Protein profiles of laser-captured crypt, villus and smooth muscle regions of the mouse small intestine (rows 1–211 of 422)

Frozen sections of mouse small intestine were stained with toluidine blue, and three regions were cut out by laser capture microdissection: the crypt bases, the villi, and the smooth muscle layer. Crypt bases hold Paneth cells, which secrete antimicrobial peptides such as alpha-defensins and lysozyme, alongside intestinal stem cells. Villi are lined mostly by absorptive enterocytes, and the muscle layer drives peristalsis.

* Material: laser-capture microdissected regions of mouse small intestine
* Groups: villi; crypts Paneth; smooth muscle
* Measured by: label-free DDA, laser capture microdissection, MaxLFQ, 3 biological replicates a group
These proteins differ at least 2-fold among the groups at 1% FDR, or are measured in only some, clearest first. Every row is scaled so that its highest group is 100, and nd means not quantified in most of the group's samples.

| symbol | accession | protein name | villi | crypts Paneth | smooth muscle |
| --- | --- | --- | --- | --- | --- |
| Mptx1 | Q8R1M8 | Mucosal pentraxin | <1 | 100 | 1 |
| Synm | Q70IV5 | Synemin | 1 | 3 | 100 |
| Niban1 | Q3UW53 | Protein Niban 1 | <1 | <1 | 100 |
| Mylk | Q6PDN3 | Myosin light chain kinase, smooth muscle | 2 | 2 | 100 |
| Itln1 | O88310 | Intelectin-1a | 2 | 100 | 8 |
| Defa24 | Q5G865 | Alpha-defensin 24 | <1 | 100 | 7 |
| Fmo2 | Q8K2I3 | Dimethylaniline monooxygenase [N-oxide-forming] 2 | 1 | 100 | 79 |
| Defa29 | P17533 | Alpha-defensin 29 | 2 | 100 | 7 |
| Bag2 | Q91YN9 | BAG family molecular chaperone regulator 2 | 1 | 2 | 100 |
| Myh11 | O08638 | Myosin-11 | 3 | 7 | 100 |
| Smtn | Q921U8 | Smoothelin | 2 | 9 | 100 |
| Slmap | Q3URD3 | Sarcolemmal membrane-associated protein | 3 | 9 | 100 |
| Des | P31001 | Desmin | 3 | 6 | 100 |
| Palld | Q9ET54 | Palladin | 3 | 7 | 100 |
| Cyp3a13 | Q64464 | Cytochrome P450 3A13 | 100 | 3 | 6 |
| Lpp | Q8BFW7 | Lipoma-preferred partner homolog | 1 | 3 | 100 |
| Synpo2 | Q91YE8 | Synaptopodin-2 | 3 | 10 | 100 |
| Rbpms | Q9WVB0 | RNA-binding protein with multiple splicing | <1 | 2 | 100 |
| Krt20 | Q9D312 | Keratin, type I cytoskeletal 20 | 100 | 3 | 9 |
| Cdh17 | Q9R100 | Cadherin-17 | 100 | 36 | 5 |
| Jph2 | Q9ET78 | Junctophilin-2 | 2 | 3 | 100 |
| Hspb1 | P14602 | Heat shock protein beta-1 | 4 | 5 | 100 |
| Sgcd | P82347 | Delta-sarcoglycan | 2 | 27 | 100 |
| Svil | Q8K4L3 | Supervillin | 4 | 14 | 100 |
| Pgm5 | Q8BZF8 | Phosphoglucomutase-like protein 5 | 3 | 4 | 100 |
| Flna | Q8BTM8 | Filamin-A | 6 | 8 | 100 |
| Slc2a4 | P14142 | Solute carrier family 2, facilitated glucose transporter member 4 | 2 | 12 | 100 |
| Defa9 | P50707 | Alpha-defensin 9 | 4 | 100 | 5 |
| Itga5 | P11688 | Integrin alpha-5 | 5 | 10 | 100 |
| Ckmt1 | P30275 | Creatine kinase U-type, mitochondrial | 100 | 10 | 5 |
| Lamb2 | Q61292 | Laminin subunit beta-2 | 5 | 20 | 100 |
| Capn2 | O08529 | Calpain-2 catalytic subunit | 7 | 2 | 100 |
| Eml1 | Q05BC3 | Echinoderm microtubule-associated protein-like 1 | 1 | nd | 100 |
| Sorbs1 | Q62417 | Sorbin and SH3 domain-containing protein 1 | 5 | 5 | 100 |
| Tpm2 | P58774 | Tropomyosin beta chain | 4 | 9 | 100 |
| Trp53i11 | Q4QQM4 | Tumor protein p53-inducible protein 11 | 1 | nd | 100 |
| Acsl5 | Q8JZR0 | Long-chain-fatty-acid--CoA ligase 5 | 100 | 7 | 6 |
| Vil1 | Q62468 | Villin-1 | 100 | 7 | 5 |
| Plin4 | O88492 | Perilipin-4 | 3 | 3 | 100 |
| Etfa | Q99LC5 | Electron transfer flavoprotein subunit alpha, mitochondrial | 100 | 4 | 29 |
| Acta2 | P62737 | Actin, aortic smooth muscle | 7 | 9 | 100 |
| Mttp | O08601 | Microsomal triglyceride transfer protein large subunit | 100 | 7 | 15 |
| Hspa2 | P17156 | Heat shock-related 70 kDa protein 2 | 3 | 5 | 100 |
| Anpep | P97449 | Aminopeptidase N | 100 | 7 | 7 |
| Dmd | P11531 | Dystrophin | 7 | 9 | 100 |
| Pfkp | Q9WUA3 | ATP-dependent 6-phosphofructokinase, platelet type | 32 | 3 | 100 |
| Postn | Q62009 | Periostin | 4 | 73 | 100 |
| Ssr4 | Q62186 | Translocon-associated protein subunit delta | 49 | 100 | 9 |
| Tagln | P37804 | Transgelin | 5 | 3 | 100 |
| Flnc | Q8VHX6 | Filamin-C | 7 | 16 | 100 |
| Tkfc | Q8VC30 | Triokinase/FMN cyclase | 100 | 3 | 5 |
| Myh14 | Q6URW6 | Myosin-14 | 100 | 23 | 8 |
| Ilvbl | Q8BU33 | 2-hydroxyacyl-CoA lyase 2 | 21 | 7 | 100 |
| Slc6a19 | Q9D687 | Sodium-dependent neutral amino acid transporter B(0)AT1 | 100 | 9 | 4 |
| Krt8 | P11679 | Keratin, type II cytoskeletal 8 | 100 | 29 | 8 |
| Mal2 | Q8BI08 | Protein MAL2 | 56 | 100 | 5 |
| Maob | Q8BW75 | Amine oxidase [flavin-containing] B | 26 | 5 | 100 |
| Xpnpep2 | B1AVD1 | Xaa-Pro aminopeptidase 2 | 100 | 3 | 21 |
| Pygb | Q8CI94 | Glycogen phosphorylase, brain form | 5 | 11 | 100 |
| Pdlim7 | Q3TJD7 | PDZ and LIM domain protein 7 | 7 | 4 | 100 |
| Fn1 | P11276 | Fibronectin | 9 | 14 | 100 |
| Defa3 | P28310 | Alpha-defensin 3 | nd | 100 | 9 |
| Lgals4 | Q8K419 | Galectin-4 | 100 | 45 | 9 |
| Aoc3 | O70423 | Amine oxidase [copper-containing] 3 | 7 | 28 | 100 |
| Gng2 | P63213 | Guanine nucleotide-binding protein G(I)/G(S)/G(O) subunit gamma-2 | 3 | 7 | 100 |
| Pepd | Q11136 | Xaa-Pro dipeptidase | 100 | 3 | 14 |
| Sntg2 | Q925E0 | Gamma-2-syntrophin | 3 | 6 | 100 |
| Prph | P15331 | Peripherin | 2 | 10 | 100 |
| Cdh1 | P09803 | Cadherin-1 | 69 | 100 | 11 |
| Dsc2 | P55292 | Desmocollin-2 | 100 | 3 | nd |
| Slc27a4 | Q91VE0 | Long-chain fatty acid transport protein 4 | 100 | 6 | 12 |
| Rras | P10833 | Ras-related protein R-Ras | 11 | 25 | 100 |
| Agr2 | O88312 | Anterior gradient protein 2 homolog | 24 | 100 | 10 |
| Lyz1 | P17897 | Lysozyme C-1 | 6 | 100 | 17 |
| Cndp2 | Q9D1A2 | Cytosolic non-specific dipeptidase | 100 | 4 | 19 |
| Mep1b | Q61847 | Meprin A subunit beta | 54 | 10 | 100 |
| Tmed10 | Q9D1D4 | Transmembrane emp24 domain-containing protein 10 | 20 | 100 | 11 |
| Xdh | Q00519 | Xanthine dehydrogenase/oxidase | 100 | 7 | 71 |
| Naaladl1 | Q7M758 | Aminopeptidase NAALADL1 | 100 | 10 | 6 |
| Myl9 | Q9CQ19 | Myosin regulatory light polypeptide 9 | 10 | 9 | 100 |
| Aoc1 | Q8JZQ5 | Diamine oxidase [copper-containing] | 100 | 5 | 14 |
| Itga1 | Q3V3R4 | Integrin alpha-1 | 7 | 26 | 100 |
| Glud1 | P26443 | Glutamate dehydrogenase 1, mitochondrial | 63 | 6 | 100 |
| Slc3a2 | P10852 | Amino acid transporter heavy chain SLC3A2 | 100 | 28 | 10 |
| Cacna2d1 | O08532 | Voltage-dependent calcium channel subunit alpha-2/delta-1 | 5 | 14 | 100 |
| Dbn1 | Q9QXS6 | Drebrin | 4 | nd | 100 |
| Rtn4 | Q99P72 | Reticulon-4 | 6 | 22 | 100 |
| Epb41l3 | Q9WV92 | Band 4.1-like protein 3 | 100 | 10 | 15 |
| Cavin1 | O54724 | Caveolae-associated protein 1 | 11 | 21 | 100 |
| Aldh1a1 | P24549 | Aldehyde dehydrogenase 1A1 | 100 | 8 | 62 |
| Map1b | P14873 | Microtubule-associated protein 1B | 6 | 20 | 100 |
| Rps3a | P97351 | Small ribosomal subunit protein eS1 | 19 | 100 | 11 |
| Gfap | P03995 | Glial fibrillary acidic protein | 4 | nd | 100 |
| Actn1 | Q7TPR4 | Alpha-actinin-1 | 14 | 16 | 100 |
| Ppp1r12b | Q8BG95 | Protein phosphatase 1 regulatory subunit 12B | 21 | 8 | 100 |
| Myo1d | Q5SYD0 | Unconventional myosin-Id | 100 | 21 | 10 |
| Col14a1 | Q80X19 | Collagen alpha-1(XIV) chain | 7 | 35 | 100 |
| Apob | E9Q414 | Apolipoprotein B-100 | 100 | 12 | 12 |
| Galnt7 | Q80VA0 | N-acetylgalactosaminyltransferase 7 | 40 | 100 | 6 |
| Ces2e | Q8BK48 | Pyrethroid hydrolase Ces2e | 100 | 20 | 7 |
| Atp2b4 | Q6Q477 | Plasma membrane calcium-transporting ATPase 4 | 11 | 9 | 100 |
| Septin2 | P42208 | Septin-2 | 3 | 28 | 100 |
| Vcl | Q64727 | Vinculin | 12 | 14 | 100 |
| Rab3d | P35276 | Ras-related protein Rab-3D | 6 | 100 | 13 |
| Gdpd1 | Q9CRY7 | Lysophospholipase D GDPD1 | 100 | 65 | 8 |
| Myo1a | O88329 | Unconventional myosin-Ia | 100 | 14 | 13 |
| Mcam | Q8R2Y2 | Cell surface glycoprotein MUC18 | 16 | 14 | 100 |
| Atp1b1 | P14094 | Sodium/potassium-transporting ATPase subunit beta-1 | 100 | 31 | 13 |
| Ppp1r12a | Q9DBR7 | Protein phosphatase 1 regulatory subunit 12A | 5 | 15 | 100 |
| Npm1 | Q61937 | Nucleophosmin | 14 | 100 | 15 |
| Cap2 | Q9CYT6 | Adenylyl cyclase-associated protein 2 | 5 | 28 | 100 |
| Slc15a1 | Q9JIP7 | Solute carrier family 15 member 1 | 100 | nd | 7 |
| Bpnt2 | Q80V26 | Golgi-resident adenosine 3',5'-bisphosphate 3'-phosphatase | 8 | 100 | 6 |
| Rps17 | P63276 | Small ribosomal subunit protein eS17 | 23 | 100 | 13 |
| Lrrc59 | Q922Q8 | Leucine-rich repeat-containing protein 59 | 73 | 100 | 15 |
| Tpm1 | P58771 | Tropomyosin alpha-1 chain | 9 | 13 | 100 |
| Slc12a2 | P55012 | Solute carrier family 12 member 2 | 8 | 100 | 54 |
| Lum | P51885 | Lumican | 15 | 100 | 85 |
| Tspan8 | Q8R3G9 | Tetraspanin-8 | 100 | 26 | 4 |
| Slc25a4 | P48962 | ADP/ATP translocase 1 | 15 | 8 | 100 |
| Myl6 | Q60605 | Myosin light polypeptide 6 | 20 | 17 | 100 |
| Pdlim1 | O70400 | PDZ and LIM domain protein 1 | 77 | 10 | 100 |
| Ddrgk1 | Q80WW9 | DDRGK domain-containing protein 1 | 10 | 100 | 30 |
| Maoa | Q64133 | Amine oxidase [flavin-containing] A | 100 | 16 | 16 |
| Clca4a | Q6Q473 | Calcium-activated chloride channel regulator 4A | 100 | 10 | 17 |
| Lmod1 | Q8BVA4 | Leiomodin-1 | 4 | 34 | 100 |
| Cavin2 | Q63918 | Caveolae-associated protein 2 | 15 | 37 | 100 |
| Pdhb | Q9D051 | Pyruvate dehydrogenase E1 component subunit beta, mitochondrial | 6 | 25 | 100 |
| Col6a4 | A2AX52 | Collagen alpha-4(VI) chain | 100 | 20 | 15 |
| Dcn | P28654 | Decorin | 10 | 75 | 100 |
| Tgfb1i1 | Q62219 | Transforming growth factor beta-1-induced transcript 1 protein | 7 | 15 | 100 |
| Ugp2 | Q91ZJ5 | UTP--glucose-1-phosphate uridylyltransferase | 8 | nd | 100 |
| Atp1a1 | Q8VDN2 | Sodium/potassium-transporting ATPase subunit alpha-1 | 100 | 31 | 18 |
| Gda | Q9R111 | Guanine deaminase | 100 | 6 | 25 |
| Kank2 | Q8BX02 | KN motif and ankyrin repeat domain-containing protein 2 | 9 | 7 | 100 |
| Hk1 | P17710 | Hexokinase-1 | 6 | 7 | 100 |
| Tln1 | P26039 | Talin-1 | 19 | 21 | 100 |
| B4galnt1 | Q09200 | Beta-1,4 N-acetylgalactosaminyltransferase 1 | 83 | 100 | 10 |
| Dgat1 | Q9Z2A7 | Diacylglycerol O-acyltransferase 1 | 100 | 7 | 32 |
| Muc13 | P19467 | Mucin-13 | 61 | 100 | 9 |
| Cyp2d26 | Q8CIM7 | Cytochrome P450 2D26 | 100 | 6 | 19 |
| Glod5 | Q9D8I3 | Glyoxalase domain-containing protein 5 | 100 | 16 | 9 |
| Hspg2 | Q05793 | Basement membrane-specific heparan sulfate proteoglycan core protein | 17 | 37 | 100 |
| Uqcrc2 | Q9DB77 | Cytochrome b-c1 complex subunit 2, mitochondrial | 40 | 9 | 100 |
| Jchain | P01592 | Immunoglobulin J chain | 68 | 100 | 5 |
| Rps26 | P62855 | Small ribosomal subunit protein eS26 | 36 | 100 | 6 |
| Serpinb1a | Q9D154 | Leukocyte elastase inhibitor A | 100 | 22 | 9 |
| Nt5e | Q61503 | 5'-nucleotidase | 12 | 45 | 100 |
| Cyp4f14 | Q9EP75 | Leukotriene-B4 omega-hydroxylase 3 | 100 | 20 | 12 |
| Prkcd | P28867 | Protein kinase C delta type | 100 | 8 | 28 |
| Abhd6 | Q8R2Y0 | Monoacylglycerol lipase ABHD6 | 100 | 7 | 22 |
| Rpl11 | Q9CXW4 | Large ribosomal subunit protein uL5 | 19 | 100 | 23 |
| Nedd4 | P46935 | E3 ubiquitin-protein ligase NEDD4 | 12 | 100 | 95 |
| Cast | P51125 | Calpastatin | 15 | 14 | 100 |
| Ppp1cb | P62141 | Serine/threonine-protein phosphatase PP1-beta catalytic subunit | 17 | 16 | 100 |
| Olfm4 | Q3UZZ4 | Olfactomedin-4 | nd | 100 | 12 |
| Ace2 | Q8R0I0 | Angiotensin-converting enzyme 2 | 100 | 8 | 22 |
| Mogs | Q80UM7 | Mannosyl-oligosaccharide glucosidase | 19 | 100 | 12 |
| Soat2 | O88908 | Sterol O-acyltransferase 2 | 100 | 8 | nd |
| Col1a1 | P11087 | Collagen alpha-1(I) chain | 7 | 90 | 100 |
| Tradd | Q3U0V2 | Tumor necrosis factor receptor type 1-associated DEATH domain protein | 82 | 7 | 100 |
| Gsn | P13020 | Gelsolin | 27 | 7 | 100 |
| Lgals2 | Q9CQW5 | Galectin-2 | 100 | 40 | 18 |
| Slc51b | Q80WK2 | Organic solute transporter subunit beta | 100 | 7 | 73 |
| Pcyox1l | Q8C7K6 | Prenylcysteine oxidase 1-like | 13 | 100 | 28 |
| Rcn2 | Q8BP92 | Reticulocalbin-2 | 6 | 70 | 100 |
| Srpra | Q9DBG7 | Signal recognition particle receptor subunit alpha | 16 | 100 | 11 |
| Enpep | P16406 | Glutamyl aminopeptidase | 100 | 15 | 25 |
| Rnf213 | E9Q555 | E3 ubiquitin-protein ligase RNF213 | 100 | 21 | 8 |
| Rplp2 | P99027 | Large ribosomal subunit protein P2 | 42 | 100 | 20 |
| Golm1 | Q91XA2 | Golgi membrane protein 1 | 36 | 100 | 13 |
| Myh9 | Q8VDD5 | Myosin-9 | 100 | 70 | 21 |
| Irag1 | Q9WUX5 | Inositol 1,4,5-triphosphate receptor associated 1 | 7 | 7 | 100 |
| Dpp4 | P28843 | Dipeptidyl peptidase 4 | 100 | 8 | 25 |
| Tm9sf2 | P58021 | Transmembrane 9 superfamily member 2 | 92 | 100 | 20 |
| Rplp0 | P14869 | Large ribosomal subunit protein uL10 | 34 | 100 | 20 |
| Aldh1l1 | Q8R0Y6 | Cytosolic 10-formyltetrahydrofolate dehydrogenase | 100 | 17 | 12 |
| Ctnna1 | P26231 | Catenin alpha-1 | 100 | 79 | 21 |
| Cspg4 | Q8VHY0 | Chondroitin sulfate proteoglycan 4 | 36 | 12 | 100 |
| Tmed2 | Q9R0Q3 | Transmembrane emp24 domain-containing protein 2 | 12 | 100 | 30 |
| H2-K1 | P01901 | H-2 class I histocompatibility antigen, K-B alpha chain | 100 | 55 | 14 |
| Scamp1 | Q8K021 | Secretory carrier-associated membrane protein 1 | 17 | 100 | 43 |
| Anxa13 | Q99JG3 | Annexin A13 | 100 | 34 | 9 |
| Sec11c | Q9D8V7 | Signal peptidase complex catalytic subunit SEC11C | 10 | 100 | 12 |
| Ssr1 | Q9CY50 | Translocon-associated protein subunit alpha | 36 | 100 | 15 |
| Anxa4 | P97429 | Annexin A4 | 100 | 38 | 15 |
| Rpl9 | P51410 | Large ribosomal subunit protein uL6 | 24 | 100 | 19 |
| Mpp1 | P70290 | 55 kDa erythrocyte membrane protein | 100 | 26 | 9 |
| Srp68 | Q8BMA6 | Signal recognition particle subunit SRP68 | 44 | 100 | 14 |
| Cd81 | P35762 | CD81 antigen | 14 | 28 | 100 |
| Rpl23a | P62751 | Large ribosomal subunit protein uL23 | 15 | 100 | 19 |
| Hkdc1 | Q91W97 | Hexokinase HKDC1 | 100 | 9 | 32 |
| Hhatl | Q9D1G3 | Protein-cysteine N-palmitoyltransferase HHAT-like protein | 8 | 100 | 41 |
| Kiaa0319l | Q8K135 | Dyslexia-associated protein KIAA0319-like protein | 100 | 8 | nd |
| Cs | Q9CZU6 | Citrate synthase, mitochondrial | 100 | 14 | 55 |
| Ywhah | P68510 | 14-3-3 protein eta | 31 | 17 | 100 |
| Apoa1 | Q00623 | Apolipoprotein A-I | 100 | 9 | 18 |
| Ckb | Q04447 | Creatine kinase B-type | 19 | 21 | 100 |
| Col6a5 | A6H584 | Collagen alpha-5(VI) chain | 15 | 100 | 35 |
| Epcam | Q99JW5 | Epithelial cell adhesion molecule | 100 | 98 | 12 |
| Cav1 | P49817 | Caveolin-1 | 22 | 10 | 100 |
| Slc25a10 | Q9QZD8 | Mitochondrial dicarboxylate carrier | 100 | 69 | 9 |
| Ehd1 | Q9WVK4 | EH domain-containing protein 1 | 100 | 14 | 63 |
| Col12a1 | Q60847 | Collagen alpha-1(XII) chain | 27 | 23 | 100 |
| Sfxn1 | Q99JR1 | Sideroflexin-1 | 100 | 55 | 17 |
| Rmdn3 | Q3UJU9 | Regulator of microtubule dynamics protein 3 | 100 | 66 | 18 |
| Itih5 | Q8BJD1 | Inter-alpha-trypsin inhibitor heavy chain H5 | 18 | 24 | 100 |
| B4galnt2 | Q09199 | Beta-1,4 N-acetylgalactosaminyltransferase 2 | 68 | 100 | 18 |
| Erp44 | Q9D1Q6 | Endoplasmic reticulum resident protein 44 | 65 | 100 | 17 |
| Hm13 | Q9D8V0 | Signal peptide peptidase | 29 | 100 | 17 |
| Supt16h | Q920B9 | FACT complex subunit SPT16 | 31 | 100 | 15 |

Several alpha-defensins (Defa24, Defa29, Defa9), intelectin-1a and mucosal pentraxin peak in the crypt region, matching its Paneth cell secretory content. The smooth muscle region is led by contractile and cytoskeletal proteins such as Myh11, desmin, smoothelin and myosin light chain kinase, while the villi show enterocyte proteins such as keratin 20, cadherin-17, Cyp3a13 and Soat2. The crypt samples are a mixed region that also includes stem and other epithelial cells, not purified Paneth cells.